## Proteome of Staphylococcus aureus JE2 grown on laboratory medium, bovine serum or milk agar [1-193 of 774]

The methicillin-resistant Staphylococcus aureus strain JE2 was grown overnight on agar plates made with brain heart infusion (a rich laboratory medium), adult bovine serum or cow's milk, and whole-cell protein extracts were compared. Milk and serum stand in for two infection sites, the udder in mastitis and the bloodstream, and they differ in nutrients, iron availability and the fatty acids the bacterium can take up into its membrane. The milk-grown cells are strongly pigmented with staphyloxanthin, a carotenoid that protects against reactive oxygen species.

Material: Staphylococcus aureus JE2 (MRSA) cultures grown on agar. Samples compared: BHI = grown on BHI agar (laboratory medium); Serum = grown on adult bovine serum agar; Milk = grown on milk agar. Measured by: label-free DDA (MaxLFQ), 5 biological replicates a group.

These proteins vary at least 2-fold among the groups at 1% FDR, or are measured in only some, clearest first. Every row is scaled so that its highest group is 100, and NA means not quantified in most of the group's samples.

| Gene | Protein name | BHI | Serum | Milk |
| --- | --- | --- | --- | --- |
| SAUSA300_1106 | Putative lipoprotein | <1 | <1 | 100 |
| ald1 | Alanine dehydrogenase 1 | 100 | <1 | 5 |
| SAUSA300_0373 | Uncharacterized protein | 100 | 10 | <1 |
| ilvC | Ketol-acid reductoisomerase (NADP(+)) | <1 | 100 | 11 |
| SAUSA300_0277 | Putative staphyloxanthin biosynthesis protein | 8 | <1 | 100 |
| sdrD | Serine-aspartate repeat-containing protein D | 100 | <1 | 28 |
| metE | 5-methyltetrahydropteroyltriglutamate--homocysteine methyltransferase | <1 | 100 | 6 |
| SAUSA300_1291 | Uncharacterized hydrolase SAUSA300_1291 | <1 | 100 | 7 |
| SAUSA300_1440 | Lipoprotein | <1 | <1 | 100 |
| isdB | Iron-regulated surface determinant protein B | <1 | 100 | <1 |
| SAUSA300_0839 | NIF system FeS cluster assembly NifU C-terminal domain-containing protein | 100 | <1 | 2 |
| tdcB | L-threonine dehydratase catabolic TdcB | 100 | <1 | 5 |
| SAUSA300_1226 | Homoserine dehydrogenase | <1 | 100 | 29 |
| SAUSA300_2579 | N-acetylmuramoyl-L-alanine amidase domain protein | 100 | <1 | 72 |
| SAUSA300_0234 | nitric oxide dioxygenase | 100 | <1 | 3 |
| SAUSA300_1180 | Phage protein | 100 | <1 | 10 |
| fadD | Acyl-CoA dehydrogenase FadD | <1 | 27 | 100 |
| SAUSA300_0172 | Uncharacterized protein | 100 | <1 | 12 |
| purM | Phosphoribosylformylglycinamidine cyclo-ligase | <1 | 100 | 5 |
| thiE | Thiamine-phosphate synthase | NA | 100 | <1 |
| acsA | Putative long chain fatty acid-CoA ligase VraA | 1 | 56 | 100 |
| isaA | Probable transglycosylase IsaA | 20 | <1 | 100 |
| thiM | Hydroxyethylthiazole kinase | <1 | 100 | <1 |
| SAUSA300_0226 | enoyl-CoA hydratase | <1 | 26 | 100 |
| opuCc | Glycine betaine/carnitine/choline ABC transporter | 23 | <1 | 100 |
| metN2 | Methionine import ATP-binding protein MetN 2 | 1 | 100 | 94 |
| SAUSA300_0798 | Lipoprotein | 1 | 100 | 61 |
| purQ | Phosphoribosylformylglycinamidine synthase subunit PurQ | 1 | 100 | 9 |
| purN | Phosphoribosylglycinamide formyltransferase | <1 | 100 | 4 |
| purC | Phosphoribosylaminoimidazole-succinocarboxamide synthase | 1 | 100 | 26 |
| SAUSA300_1067 | Antibacterial protein | 100 | <1 | 35 |
| SAUSA300_2581 | Putative surface anchored protein | 27 | <1 | 100 |
| adhE | Aldehyde-alcohol dehydrogenase | 100 | <1 | 2 |
| psmA4 | Phenol-soluble modulin alpha 4 peptide | 100 | 2 | 68 |
| adh | Alcohol dehydrogenase | 100 | 3 | 10 |
| pflB | Formate acetyltransferase | 100 | 4 | 26 |
| SAUSA300_2400 | Glutamyl-aminopeptidase | 36 | 100 | 2 |
| argG | Argininosuccinate synthase | 1 | 5 | 100 |
| lip | triacylglycerol lipase | 23 | 2 | 100 |
| ndk | Nucleoside diphosphate kinase | 100 | 95 | 2 |
| ltaS | Lipoteichoic acid synthase | 31 | 2 | 100 |
| thrB | Homoserine kinase | 2 | 100 | 4 |
| ldh1 | L-lactate dehydrogenase 1 | 100 | 2 | 13 |
| SAUSA300_0769 | Putative lipoprotein | 36 | 2 | 100 |
| gatC | Aspartyl/glutamyl-tRNA(Asn/Gln) amidotransferase subunit C | 100 | 29 | 2 |
| glpQ | Glycerophosphoryl diester phosphodiesterase | 74 | 1 | 100 |
| SAUSA300_0414 | Uncharacterized lipoprotein SAUSA300_0414 | <1 | NA | 100 |
| purD | Phosphoribosylamine--glycine ligase | 2 | 100 | 10 |
| SAUSA300_0119 | Ornithine cyclodeaminase | NA | 100 | 1 |
| SAUSA300_1975 | Uncharacterized leukocidin-like protein 2 | 100 | 4 | 46 |
| purF | Amidophosphoribosyltransferase | 2 | 100 | 4 |
| SAUSA300_0203 | Putative lipoprotein | 3 | 36 | 100 |
| thrC | Threonine synthase | 5 | 100 | 27 |
| SAUSA300_0724 | Putative lipoprotein | 17 | 3 | 100 |
| SAUSA300_1857 | Cytosolic protein | 100 | 6 | 3 |
| SAUSA300_1795 | UPF0342 protein SAUSA300_1795 | 100 | 31 | 4 |
| isdI | Heme oxygenase (staphylobilin-producing) 2 | 13 | 100 | 2 |
| seq | Staphylococcal enterotoxin Q | 100 | 1 | 98 |
| SAUSA300_0419 | Uncharacterized lipoprotein SAUSA300_0419 | 25 | 5 | 100 |
| esaA | Type VII secretion system accessory factor EsaA | 18 | 4 | 100 |
| isdH | Iron-regulated surface determinant protein H | 100 | 1 | 20 |
| SAUSA300_2257 | DUF1641 domain-containing protein | 61 | 4 | 100 |
| SAUSA300_2138 | Siderophore biosynthesis protein | 3 | 100 | 8 |
| SAUSA300_0778 | Uncharacterized protein | 100 | NA | 1 |
| SAUSA300_2330 | DUF3139 domain-containing protein | 10 | 5 | 100 |
| fhuA | Ferrichrome transport ATP-binding protein fhuA | 3 | 100 | 4 |
| SAUSA300_1204 | DNA-binding protein | 100 | 7 | 4 |
| SAUSA300_1671 | HAD family hydrolase | 3 | 100 | 59 |
| isdE | High-affinity heme uptake system protein IsdE | <1 | 100 | 8 |
| SAUSA300_0777 | Cold shock protein CspA | 100 | 3 | 32 |
| SAUSA300_0385 | General stress protein 17M-like domain-containing protein | 100 | 28 | 5 |
| SAUSA300_0136 | Cell wall surface anchor family protein | 100 | 6 | 2 |
| argF | Ornithine carbamoyltransferase | 100 | 2 | 15 |
| isdA | Iron-regulated surface determinant protein A | 4 | 100 | 3 |
| SAUSA300_0795 | Putative thioredoxin | 100 | 12 | 2 |
| SAUSA300_1174 | DUF3388 domain-containing protein | 5 | 93 | 100 |
| psmA1/psmA2 | Phenol-soluble modulin alpha 1 peptide | 100 | <1 | 13 |
| SAUSA300_1890 | Staphopain A | 47 | 5 | 100 |
| purE | N5-carboxyaminoimidazole ribonucleotide mutase | 5 | 100 | 9 |
| copZ | Copper chaperone CopZ | 100 | 5 | 30 |
| SAUSA300_1010 | DUF2197 domain-containing protein | 100 | 4 | 9 |
| SAUSA300_1238 | UPF0291 protein SAUSA300_1238 | 100 | 10 | 3 |
| SAUSA300_0929 | Uncharacterized protein | 100 | 2 | 5 |
| tsf | Elongation factor Ts | 100 | 41 | 9 |
| SAUSA300_2503 | Secretory antigen SsaA | 100 | 5 | 86 |
| rpmG2 | Large ribosomal subunit protein bL33B | 64 | 7 | 100 |
| SAUSA300_2258 | Putative formate dehydrogenase SAUSA300_2258 | 31 | 5 | 100 |
| rpmE2 | Large ribosomal subunit protein bL31B | 100 | 28 | 6 |
| SAUSA300_2554 | Sulfite reductase flavoprotein | 7 | 100 | 7 |
| deoD | Purine nucleoside phosphorylase DeoD-type | 100 | 88 | 7 |
| SAUSA300_2496 | D-lactate dehydrogenase | 8 | 100 | 47 |
| SAUSA300_1574 | UPF0297 protein SAUSA300_1574 | 50 | 100 | 7 |
| lpl3 | Uncharacterized lipoprotein SAUSA300_0415 | 13 | 4 | 100 |
| SAUSA300_1974 | Uncharacterized leukocidin-like protein 1 | 100 | 7 | 76 |
| asd | Aspartate-semialdehyde dehydrogenase | 5 | 100 | 60 |
| frr | Ribosome-recycling factor | 100 | 29 | 6 |
| clfB | Clumping factor B | 100 | 4 | 35 |
| dapA | 4-hydroxy-tetrahydrodipicolinate synthase | NA | 100 | 10 |
| agrA | Accessory gene regulator protein A | 26 | 3 | 100 |
| SAUSA300_2351 | Zn-binding lipoprotein adcA-like protein | 5 | 10 | 100 |
| SAUSA300_1303 | YozC | 100 | 8 | 11 |
| purK | N5-carboxyaminoimidazole ribonucleotide synthase | 4 | 100 | 15 |
| SAUSA300_1690 | Putative thioredoxin | 100 | 19 | 7 |
| cspA | Cold shock protein CspA | 100 | 8 | 32 |
| pgi | Glucose-6-phosphate isomerase | 100 | 59 | 10 |
| SAUSA300_2212 | DNA repair/chromosome segregation ATPase | 100 | 5 | 74 |
| purS | Phosphoribosylformylglycinamidine synthase subunit PurS | 10 | 100 | 8 |
| egtUBC | Probable ergothioneine transporter EgtUBC | 11 | 8 | 100 |
| SAUSA300_2402 | Antitoxin | 100 | 4 | NA |
| SAUSA300_0857 | Putative peptidyl-prolyl cis-trans isomerase | 100 | 32 | 11 |
| msrA | Peptide methionine sulfoxide reductase MsrA | 17 | 100 | 9 |
| ssaA | Secretory antigen SsaA | 100 | 9 | 55 |
| hutU | Urocanate hydratase | 100 | 11 | 24 |
| tpiA | Triosephosphate isomerase | 100 | 39 | 11 |
| SAUSA300_0195 | RpiR family transcriptional regulator | 15 | 6 | 100 |
| rbfA | Ribosome-binding factor A | 100 | 56 | 6 |
| clfA | Clumping factor A | 100 | 5 | 98 |
| ald2 | Alanine dehydrogenase 2 | 32 | 100 | 8 |
| SAUSA300_1230 | Uncharacterized protein | 100 | 5 | 4 |
| mgt | Monofunctional glycosyltransferase | 4 | 100 | 3 |
| SAUSA300_0274 | Uncharacterized protein | 16 | 9 | 100 |
| msrB | Peptide methionine sulfoxide reductase MsrB | 32 | 100 | 8 |
| sufT | Fe-S protein maturation auxiliary factor SufT | 100 | 34 | 8 |
| fabZ | 3-hydroxyacyl-[acyl-carrier-protein] dehydratase FabZ | 42 | 100 | 7 |
| SAUSA300_1797 | Uncharacterized protein | 100 | 10 | 15 |
| SAUSA300_2132 | UPF0457 protein SAUSA300_2132 | 100 | 11 | 8 |
| msrR | Regulatory protein MsrR | 100 | 12 | 85 |
| pyrC | Dihydroorotase | 100 | 73 | 14 |
| pbpA | Penicillin-binding protein 1 | 96 | 6 | 100 |
| SAUSA300_1740 | DUF4352 domain-containing protein | 3 | NA | 100 |
| rot | HTH-type transcriptional regulator rot | 14 | 100 | 8 |
| xseB | Exodeoxyribonuclease 7 small subunit | 100 | 8 | 8 |
| SAUSA300_1058 | Alpha-hemolysin | 100 | 8 | 23 |
| chdC | Coproheme decarboxylase | 53 | 100 | 11 |
| SAUSA300_2164 | Uncharacterized protein | 100 | 9 | 22 |
| SAUSA300_1351 | Zinc metallopeptidase | 44 | 4 | 100 |
| rpoZ | DNA-directed RNA polymerase subunit omega | 100 | 16 | 4 |
| pyc | Pyruvate carboxylase | 14 | 100 | 35 |
| rplQ | Large ribosomal subunit protein bL17 | 100 | 25 | 14 |
| SAUSA300_1978 | Ferric hydroxamate receptor | 6 | 46 | 100 |
| hemC | Porphobilinogen deaminase | 100 | 28 | 7 |
| aroA | 3-phosphoshikimate 1-carboxyvinyltransferase | 12 | 100 | 52 |
| A0A0H2XJK3 | Conserved hypothetical phage protein | 100 | 46 | 9 |
| SAUSA300_2102 | Haloacid dehalogenase-like hydrolase | 77 | 100 | 10 |
| SAUSA300_0437 | Lipoprotein | 10 | 43 | 100 |
| SAUSA300_1720 | Mannosyl-glycoprotein endo-beta-N-acetylglucosamidase-like domain-containing protein | 24 | 15 | 100 |
| SAUSA300_0602 | Uncharacterized protein | 100 | 11 | 65 |
| SAUSA300_2169 | Uncharacterized protein | 9 | 12 | 100 |
| adk | Adenylate kinase | 100 | 49 | 13 |
| SAUSA300_1703 | Rhodanese-like domain protein | 100 | 9 | 9 |
| fni | Isopentenyl-diphosphate delta-isomerase | 100 | 81 | 8 |
| ftnA | Bacterial non-heme ferritin | 52 | 13 | 100 |
| SAUSA300_0453 | Nucleoid-associated protein SAUSA300_0453 | 100 | 28 | 6 |
| coa | Staphylocoagulase | 100 | 5 | 7 |
| sle1 | N-acetylmuramoyl-L-alanine amidase sle1 | 46 | 10 | 100 |
| groES | Co-chaperonin GroES | 100 | 54 | 8 |
| cysK | Cysteine synthase | 78 | 100 | 19 |
| isaB | Immunodominant staphylococcal antigen B | 25 | 6 | 100 |
| SAUSA300_0574 | phosphomevalonate kinase | 53 | 9 | 100 |
| glnA | Glutamine synthetase | 15 | 100 | 14 |
| SAUSA300_1373 | Ferredoxin | 100 | 9 | 9 |
| rpsF | Small ribosomal subunit protein bS6 | 100 | 40 | 12 |
| rpoE | Probable DNA-directed RNA polymerase subunit delta | 100 | 43 | 11 |
| tarI | Ribitol-5-phosphate cytidylyltransferase | 10 | 100 | 16 |
| glpD | Aerobic glycerol-3-phosphate dehydrogenase | 54 | 16 | 100 |
| hisA | 1-(5-phosphoribosyl)-5-[(5-phosphoribosylamino)methylideneamino] imidazole-4-carboxamide isomerase | 4 | 100 | 44 |
| eno | Enolase | 100 | 60 | 15 |
| ptpA | Low molecular weight protein-tyrosine-phosphatase PtpA | 100 | 84 | 10 |
| SAUSA300_0440 | MutT/nudix family protein | 100 | 54 | 9 |
| esxA | Type VII secretion system extracellular protein A | 100 | 11 | 34 |
| rplL | Large ribosomal subunit protein bL12 | 100 | 38 | 16 |
| SAUSA300_1215 | Phage protein | 100 | 34 | 10 |
| greA | Transcription elongation factor GreA | 100 | 38 | 13 |
| essB | Type VII secretion system protein EssB | 6 | 12 | 100 |
| ahpC | Alkyl hydroperoxide reductase C | 69 | 100 | 15 |
| SAUSA300_2497 | Aminotransferase | 6 | 100 | NA |
| panB | 3-methyl-2-oxobutanoate hydroxymethyltransferase | 100 | 68 | 8 |
| SAUSA300_0129 | Diacetyl reductase [(S)-acetoin forming] | 18 | 100 | 69 |
| lpdA | Dihydrolipoyl dehydrogenase | 100 | 79 | 20 |
| SAUSA300_1861 | UPF0435 protein SAUSA300_1861 | 100 | 10 | 17 |
| SAUSA300_1572 | UPF0473 protein SAUSA300_1572 | 100 | 32 | 10 |
| infA | Translation initiation factor IF-1 | 100 | 9 | 23 |
| nagA | N-acetylglucosamine-6-phosphate deacetylase | 100 | 29 | 12 |
| SAUSA300_0931 | DUF2187 domain-containing protein | 100 | 9 | 27 |
| SAUSA300_2474 | Thioredoxin domain-containing protein | 100 | 56 | 11 |
| leuS | Leucine--tRNA ligase | 100 | 92 | 11 |
| rocF | Arginase | 18 | 83 | 100 |
| SAUSA300_2144 | Alkaline shock response membrane anchor protein AmaP | 15 | 43 | 100 |
| SAUSA300_2315 | Uncharacterized lipoprotein SAUSA300_2315 | 100 | 11 | 47 |
| SAUSA300_0320 | triacylglycerol lipase | 22 | 15 | 100 |
| budA | Alpha-acetolactate decarboxylase | 100 | 35 | 9 |
| traP | Signal transduction protein TRAP | 100 | 90 | 16 |
| rpmC | Large ribosomal subunit protein uL29 | 100 | 33 | 12 |

Proteins peaking on milk include fatty acid breakdown enzymes (the acyl-CoA dehydrogenase FadD, the fatty acid-CoA ligase VraA and an enoyl-CoA hydratase) and a staphyloxanthin biosynthesis protein, which fits the lipid-rich medium and the bright pigment. Serum-grown cells peak in the iron-regulated haem receptor IsdB and in purine (PurM, PurN, PurQ, PurC), branched-chain amino acid and methionine biosynthesis enzymes, which suggests iron and nutrient limitation in serum. Only bacterial sequences were searched, so bovine proteins from the media are not counted.